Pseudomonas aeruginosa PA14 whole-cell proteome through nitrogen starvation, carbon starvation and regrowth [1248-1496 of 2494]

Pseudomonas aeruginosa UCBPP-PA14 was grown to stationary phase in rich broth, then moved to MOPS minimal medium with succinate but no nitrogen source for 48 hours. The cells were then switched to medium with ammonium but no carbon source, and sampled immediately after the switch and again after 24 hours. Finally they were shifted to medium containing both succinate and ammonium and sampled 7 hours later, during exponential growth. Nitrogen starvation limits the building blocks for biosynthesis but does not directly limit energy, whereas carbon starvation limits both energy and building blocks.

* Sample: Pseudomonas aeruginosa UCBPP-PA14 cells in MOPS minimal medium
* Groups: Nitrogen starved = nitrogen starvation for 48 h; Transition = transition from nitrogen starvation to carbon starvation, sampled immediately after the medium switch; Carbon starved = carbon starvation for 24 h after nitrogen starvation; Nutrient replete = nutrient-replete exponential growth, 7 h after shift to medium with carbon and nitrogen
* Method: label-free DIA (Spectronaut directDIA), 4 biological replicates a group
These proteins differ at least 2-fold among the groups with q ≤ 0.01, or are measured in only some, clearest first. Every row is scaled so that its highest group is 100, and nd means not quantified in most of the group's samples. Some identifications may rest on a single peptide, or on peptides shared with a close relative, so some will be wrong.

symbol	description	Nitrogen starved	Transition	Carbon starved	Nutrient replete
arnC	Undecaprenyl-phosphate 4-deoxy-4-formamido-L-arabinose transferase	6	13	7	100
PA14_73150	Putative phosphatase	36	56	15	100
nirQ	Regulatory protein NirQ	16	5	nd	100
PA14_57490	UPF0102 protein PA14_57490	18	21	16	100
yigN	Putative rhodanese-like domain protein	34	36	36	100
secA	Protein translocase subunit SecA	43	40	38	100
pslG	Putative glycosyl hydrolase	98	98	100	23
hitA	Ferric iron-binding periplasmic protein HitA	17	18	19	100
aroA	3-phosphoshikimate 1-carboxyvinyltransferase	29	31	31	100
ttuD	Putative hydroxypyruvate reductase	nd	7	nd	100
PA14_46370	Histidine kinase	13	6	nd	100
PA14_26940	CHAD domain-containing protein	86	100	99	28
yfcY	Putative acyl-CoA thiolase	100	82	94	18
PA14_18020	Putative phenazine biosynthesis protein, PhzF family	92	86	100	15
yhiH	Putative ATP-binding/permease fusion ABC transporter	100	87	86	28
PA14_49660	SCP domain-containing protein	96	100	99	33
PA14_20510	Teneurin-like YD-shell domain-containing protein	100	27	nd	22
folC	Dihydrofolate synthase/folylpolyglutamate synthase	40	37	33	100
PA14_45830	Putative flagellar hook-length control protein FliK	16	21	13	100
PA14_02700	Putative aminotransferase, class III	40	29	18	100
PA14_06150	PPM-type phosphatase domain-containing protein	84	88	100	39
PA14_66580	Putative Type II secretory pathway protein	47	45	35	100
PA14_09820	Putative acetolactate synthase large subunit	81	93	100	36
guaD	Guanine deaminase	100	81	83	23
PA14_11830	Probable transcriptional regulator	34	100	96	79
PA14_29660	Putative membraine protein	100	70	42	13
cysG	Siroheme synthase	39	37	37	100
PA14_23130	Putative sensory box/GGDEF domain protein	71	99	100	13
PA14_53500	OmpA-like domain-containing protein	100	79	78	21
PA14_16640	Putative lipoprotein	100	72	19	17
gnyB	Acyl-CoA carboxyltransferase beta chain	100	81	80	29
PA14_37170	DUF2855 family protein	81	87	100	24
PA14_12670	Possible nuclease or phosphatase	100	94	95	30
PA14_35150	Putative Zn-dependent alcohol dehydrogenase	60	81	100	16
PA14_04530	Secreted protein	21	43	14	100
PA14_13600	Putative binding protein component of ABC transpor	100	98	96	28
yqjC	Putative exported protein	47	36	23	100
dapB	4-hydroxy-tetrahydrodipicolinate reductase	40	36	39	100
PA14_07020	Putative membrane protein	84	87	100	24
phnD	Binding protein component of ABC phosphonate transporter	89	100	74	27
PA14_01240	Carbonic anhydrase	93	86	100	32
nlpD	Putative lipoprotein NlpD	32	42	31	100
PA14_11280	Putative lipoprotein	62	100	21	76
PA14_46770	YCII domain-containing protein	23	55	100	24
pyoS3A	Pyocin killing protein	18	19	17	100
PA14_56970	DUF190 domain-containing protein	100	87	95	22
PA14_13130	DUF1302 domain-containing protein	89	89	100	24
PA14_22480	3-phosphoglycerate kinase	94	91	100	33
PA14_62650	DUF748 domain-containing protein	95	94	100	32
pxpA	5-oxoprolinase subunit A	100	89	91	33
lpxD	UDP-3-O-acylglucosamine N-acyltransferase	37	36	38	100
PA14_68420	Putative transcriptional regulator, LysR family	92	87	100	33
rpoA	DNA-directed RNA polymerase subunit alpha	40	40	42	100
PA14_12980	Possible membrane protein	100	76	87	23
hemF	Oxygen-dependent coproporphyrinogen-III oxidase	40	43	40	100
PA14_43180	Putative short-chain dehydrogenase	18	28	27	100
PA14_48310	Putative transcriptional regulator	11	7	nd	100
panB2	3-methyl-2-oxobutanoate hydroxymethyltransferase 2	42	35	38	100
PA14_22370	Putative signal-transduction protein	32	93	100	45
braB	Branched-chain amino acid transport system carrier protein	6	24	9	100
apaG	Protein ApaG	32	35	30	100
hisD	Histidinol dehydrogenase	39	39	43	100
PA14_04680	Putative phosphate acyltransferase	nd	10	9	100
PA14_16330	WG repeat-containing protein	33	30	32	100
PA14_45180	Putative oxidoreductase	28	10	11	100
PA14_62680	CsbD domain-containing protein	100	99	81	22
PA14_59970	Uncharacterized protein	30	11	23	100
PA14_45920	Putative periplasmic protein	80	93	100	25
infA	Translation initiation factor IF-1	34	35	38	100
ispB	Octylprenyl diphosphate synthase	30	28	26	100
PA14_48450	Putative peptidyl-arginine deiminase	92	90	100	26
PA14_60030	Uncharacterized protein	15	37	6	100
rplT	Large ribosomal subunit protein bL20	29	30	31	100
argJ	Arginine biosynthesis bifunctional protein ArgJ	44	40	43	100
rimO	Ribosomal protein uS12 methylthiotransferase RimO	31	35	21	100
PA14_48200	Putative enoyl-CoA hydratase/isomerase	21	13	14	100
spuE	Polyamine transport protein	93	94	100	39
PA14_06990	Putative exported protein	100	88	94	38
mnmG	tRNA uridine 5-carboxymethylaminomethyl modification enzyme MnmG	34	36	38	100
epd	D-erythrose 4-phosphate dehydrogenase	36	32	33	100
fdnI	Nitrate-inducible formate dehydrogenase, gamma subunit	67	88	100	13
PA14_38210	Putative methylase	30	16	13	100
murB	UDP-N-acetylenolpyruvoylglucosamine reductase	31	36	36	100
fecR	Putative transmembrane sensor protein, FecR	40	15	24	100
PA14_33290	Bro-N domain-containing protein	100	42	24	nd
cynS	Cyanate hydratase	96	93	100	32
PA14_46550	Possible ribonuclease	35	92	12	100
PA14_20680	Putative MFS transporter	97	94	100	19
PA14_05650	Putative exported protein	100	53	78	8
pheC	Cyclohexadienyl dehydratase	98	99	100	34
sspB	Stringent starvation protein B	36	40	33	100
PA14_22730	Histidine kinase	89	87	100	34
pbpA	Peptidoglycan D,D-transpeptidase MrdA	49	40	31	100
tgt	Queuine tRNA-ribosyltransferase	33	26	27	100
PA14_18210	Putative deoxyribonuclease, TatD family	80	88	100	29
trpS	Tryptophan--tRNA ligase	40	38	38	100
PA14_42220	Putative integral membrane sensor domain	71	97	100	30
PA14_07430	Peptidase M60 domain-containing protein	50	18	17	100
PA14_67400	Putative ABC transporter, periplasmic substrate-binding protein	71	80	100	24
PA14_14130	SnoaL-like domain-containing protein	100	100	95	36
PA14_38710	MmcQ/YjbR family DNA-binding protein	100	96	90	32
glyA	Serine hydroxymethyltransferase	36	37	37	100
PA14_00550	Putative membrane protein	70	79	100	24
PA14_26700	Putative acyl-CoA dehydrogenase	27	35	37	100
srpL	Putative sulfonate ABC transporter, periplasmic sulfonate-binding protein	100	85	91	11
PA14_22650	Putative ABC-type uncharacterized transport system	95	88	100	32
edd	Phosphogluconate dehydratase	100	92	85	36
PA14_11810	Putative aldehyde dehydrogenase	29	66	100	25
gcvT2	Glycine cleavage system T protein	100	86	93	31
prfA	Peptide chain release factor 1	39	39	38	100
PA14_52610	Possible threonine aldolase	35	34	36	100
PA14_41640	Putative 4-hydroxy-4-methyl-2-oxoglutarate aldolase	82	83	100	35
pncA	Nicotinamidase	82	100	93	26
PA14_12550	Globin domain-containing protein	30	25	22	100
PA14_68440	Putative oxidoreductase, molybdopterin-binding	33	28	17	100
hslO	33 kDa chaperonin	36	45	45	100
PA14_22080	Possible resolvase	100	90	96	34
rpsO	Small ribosomal subunit protein uS15	25	29	28	100
pykA	Pyruvate kinase	41	41	44	100
gcvP2	Glycine dehydrogenase (decarboxylating)	27	24	24	100
sucC	Succinate--CoA ligase [ADP-forming] subunit beta	44	40	44	100
PA14_55750	Putative chemotaxis transducer	33	100	32	25
yaiL	Uncharacterized protein	32	40	43	100
trpE	Anthranilate synthase component 1	43	40	40	100
oprL	Peptidoglycan-associated protein	100	28	29	25
PA14_08240	Putative tail length determination protein	18	16	21	100
aprA	Alkaline metalloproteinase	17	24	10	100
ccoN	Cytochrome-c oxidase	25	28	29	100
pscJ	Lipoprotein	17	10	6	100
PA14_39460	Catalase domain-containing protein	38	28	34	100
PA14_04050	Putative proline hydroxylase	54	37	18	100
oprE	Anaerobically-induced outer membrane porin OprE	37	38	42	100
PA14_65030	Putative metalloendopeptidase-related membrane protein	32	36	23	100
ansA	L-asparaginase I	30	30	28	100
PA14_70290	Putative transcriptional regulator	20	100	64	99
PA14_61110	NTP_transf_3 domain-containing protein	100	94	83	31
rplU	Large ribosomal subunit protein bL21	25	27	27	100
yeaZ	t(6)A37 threonylcarbamoyladenosine biosynthesis protein TsaB	31	32	29	100
PA14_02910	Putative transcriptional regulator, IclR family	100	86	80	35
ybaK	Cys-tRNA(Pro)/Cys-tRNA(Cys) deacylase	29	38	36	100
PA14_24880	Putative lipoprotein	87	100	86	30
pntB	NAD(P) transhydrogenase subunit beta	31	32	33	100
PA14_08220	Phage tail assembly chaperone	5	5	4	100
amiR	Aliphatic amidase regulator	100	89	96	21
PA14_14360	Putative sodium/sulphate transporter	93	94	100	32
PA14_24840	Putative transcriptional regulator	88	100	95	34
pra	Putative activator of alkane oxidation	77	100	74	21
pbpG	D-alanyl-D-alanine-endopeptidase	19	8	nd	100
PA14_38750	Putative iron-containing alcohol dehydrogenase	16	72	88	100
PA14_31800	Putative sodium:alanine symporter	16	22	22	100
PA14_67630	Putative small-conductance mechanosensitive channel	23	28	16	100
PA14_16630	Putative outer membrane protein, OmpA	100	88	32	25
act	Putative transcriptional activator	100	92	98	38
PA14_31840	Putative protease	34	36	17	100
pyrF	Orotidine 5'-phosphate decarboxylase	36	45	48	100
PA14_25790	Putative selenocysteine lyase	93	86	100	38
rmlD	dTDP-4-dehydrorhamnose reductase	100	92	100	37
folA	Dihydrofolate reductase	37	33	32	100
gnuT	Gluconate permease	43	69	100	13
PA14_47320	DUF2937 family protein	96	95	100	32
gshA	Glutamate--cysteine ligase	45	42	41	100
mvaT	Transcriptional regulator MvaT, P16 subunit	100	81	100	32
PA14_49930	S1 motif domain-containing protein	27	31	29	100
cheR	Chemotaxis protein methyltransferase	93	89	100	41
oadA	Putative transcarboxylase subunit	36	75	100	93
acsB	Acetyl-coenzyme A synthetase	81	83	100	40
rsaL	Regulatory protein RsaL	82	45	16	100
PA14_56450	Putative amidase	100	69	57	20
bkdR	Transcriptional regulator BkdR	100	88	100	35
PA14_65920	Putative extracellular solute-binding protein	15	37	29	100
PA14_15290	Putative regulatory protein	63	100	17	18
gntK	Gluconokinase	36	75	100	27
potF	Putative periplasmic spermidine/putrescine-binding protein	97	100	63	31
PA14_16360	Putative oxidase	31	33	36	100
PA14_40910	Putative LysR family transcriptional regulatory protein	78	90	100	21
wbpW	Mannose-1-phosphate guanylyltransferase	30	68	62	100
citA	Citrate transporter	26	77	37	100
motY	Putative outer membrane protein, OmpA family	100	84	87	38
PA14_36300	Putative transcriptional regulator, TetR family	90	87	100	37
trpG	Anthranilate synthase component II	36	36	34	100
PA14_07110	Putative transcriptional regulator, ArsR family	33	43	46	100
PA14_47610	Putative transcriptional regulator	100	94	98	35
dapC	Succinyldiaminopimelate transaminase	45	41	37	100
fbpA	Putative iron ABC transporter, periplasmic iron-binding protein	100	93	96	36
srpM	Putative sulfonate ABC transporter, permease protein	59	86	100	9
PA14_03480	Putative transcriptional regulator, GntR family	97	89	100	33
phaE	Uncharacterized protein	78	86	100	29
PA14_20700	Putative glycosyltransferase	90	93	100	37
PA14_66460	Putative universal stress protein	100	82	44	16
PA14_57640	Tetratricopeptide repeat protein	17	61	43	100
fliA	RNA polymerase sigma factor FliA	77	90	100	35
yeaS	Putative transmembrane protein	nd	7	nd	100
PA14_28800	Fido domain-containing protein	89	86	100	40
trmJ	tRNA (cytidine/uridine/adenosine-2'-O-)-methyltransferase TrmJ	36	38	44	100
pabC	4-amino-4-deoxychorismate lyase	38	43	47	100
erpA	Iron-sulfur cluster insertion protein ErpA	28	40	35	100
cmaX	Putative cytoplasmic membrane-associated protein	100	86	92	38
PA14_69340	Putative ATP-binding component of ABC transporter	40	44	43	100
PA14_15610	AAA_13 domain-containing protein	62	64	34	100
PA14_46250	Putative SAM-dependent methyltransferase	92	84	100	35
PA14_48800	Putative lipoprotein	19	49	20	100
dnaK	Chaperone protein DnaK	45	40	39	100
queA	S-adenosylmethionine:tRNA ribosyltransferase-isomerase	42	39	27	100
PA14_14170	Putative glutathione S-transferase	88	87	100	36
pscR	Translocation protein in type III secretion	11	nd	8	100
PA14_54760	DUF2157 domain-containing protein	19	25	16	100
PA14_39140	Transmembrane protein	8	25	11	100
hutG	N-formylglutamate amidohydrolase	97	90	100	33
ycfJ	Putative outer membrane protein	96	100	96	34
elbB	Glyoxalase	100	93	99	39
infB	Translation initiation factor IF-2	40	40	40	100
PA14_11890	Oxidoreductase	94	87	100	40
ilvH	Acetolactate synthase	32	39	47	100
PA14_32770	Secreted protein	62	54	27	100
PA14_54540	Tripartite tricarboxylate transporter substrate binding protein	97	100	91	37
glmM	Phosphoglucosamine mutase	40	35	36	100
PA14_68530	Putative 3-hydroxyacyl-CoA dehydrogenase, NAD binding domain	25	100	70	43
alaS	Alanine--tRNA ligase	46	44	44	100
lepA	Elongation factor 4	34	35	33	100
phnC2	Phosphonates import ATP-binding protein PhnC 2	44	44	40	100
yfcG	Probable glutathione S-transferase	77	90	100	34
PA14_46430	Uncharacterized protein	100	78	88	25
moaA2	GTP 3',8-cyclase	41	61	35	100
ppa	Inorganic pyrophosphatase	39	43	44	100
rhlE	ATP-dependent RNA helicase RhlE	40	39	39	100
opdN	Putative porin	100	87	99	21
PA14_20750	Putative chemotaxis signal transduction protein	100	94	90	36
dapA	4-hydroxy-tetrahydrodipicolinate synthase	48	43	46	100
PA14_16840	Putative lipoprotein	91	87	100	36
thiS	Thiamine biosynthesis protein ThiS	nd	10	nd	100
rdgC	Recombination-associated protein RdgC	44	38	39	100
PA14_71640	Putative transcriptional regulator, LysR family	100	100	97	30
pcaH	Protocatechuate 3,4-dioxygenase, beta subunit	24	22	10	100
ppc	Phosphoenolpyruvate carboxylase	94	93	100	42
tmk	Thymidylate kinase	38	37	40	100
glnP	Putative amino acid transport system permease	27	20	13	100
hisG	ATP phosphoribosyltransferase	38	43	48	100
PA14_03370	Zinc-ribbon domain-containing protein	46	40	28	100
pdxY	Pyridoxal kinase PdxY	35	45	58	100
opmG	Putative outer membrane protein	26	27	9	100
PA14_46630	Putative phenazine biosynthesis protein	15	28	22	100
thrC	Threonine synthase	38	39	41	100
PA14_05110	Dynamin_N domain-containing protein	20	23	29	100
yjcS	Possible beta-lactamase	94	91	100	25
glxR	Putative oxidoreductase	30	29	33	100
PA14_52850	Probable acyl-CoA lyase beta chain	nd	10	100	12
yhfP	Putative alcohol dehydrogenase, zinc-containing	91	84	100	41
PA14_65630	Putative aspartyl protease	29	35	29	100
gpmI	2,3-bisphosphoglycerate-independent phosphoglycerate mutase	38	43	46	100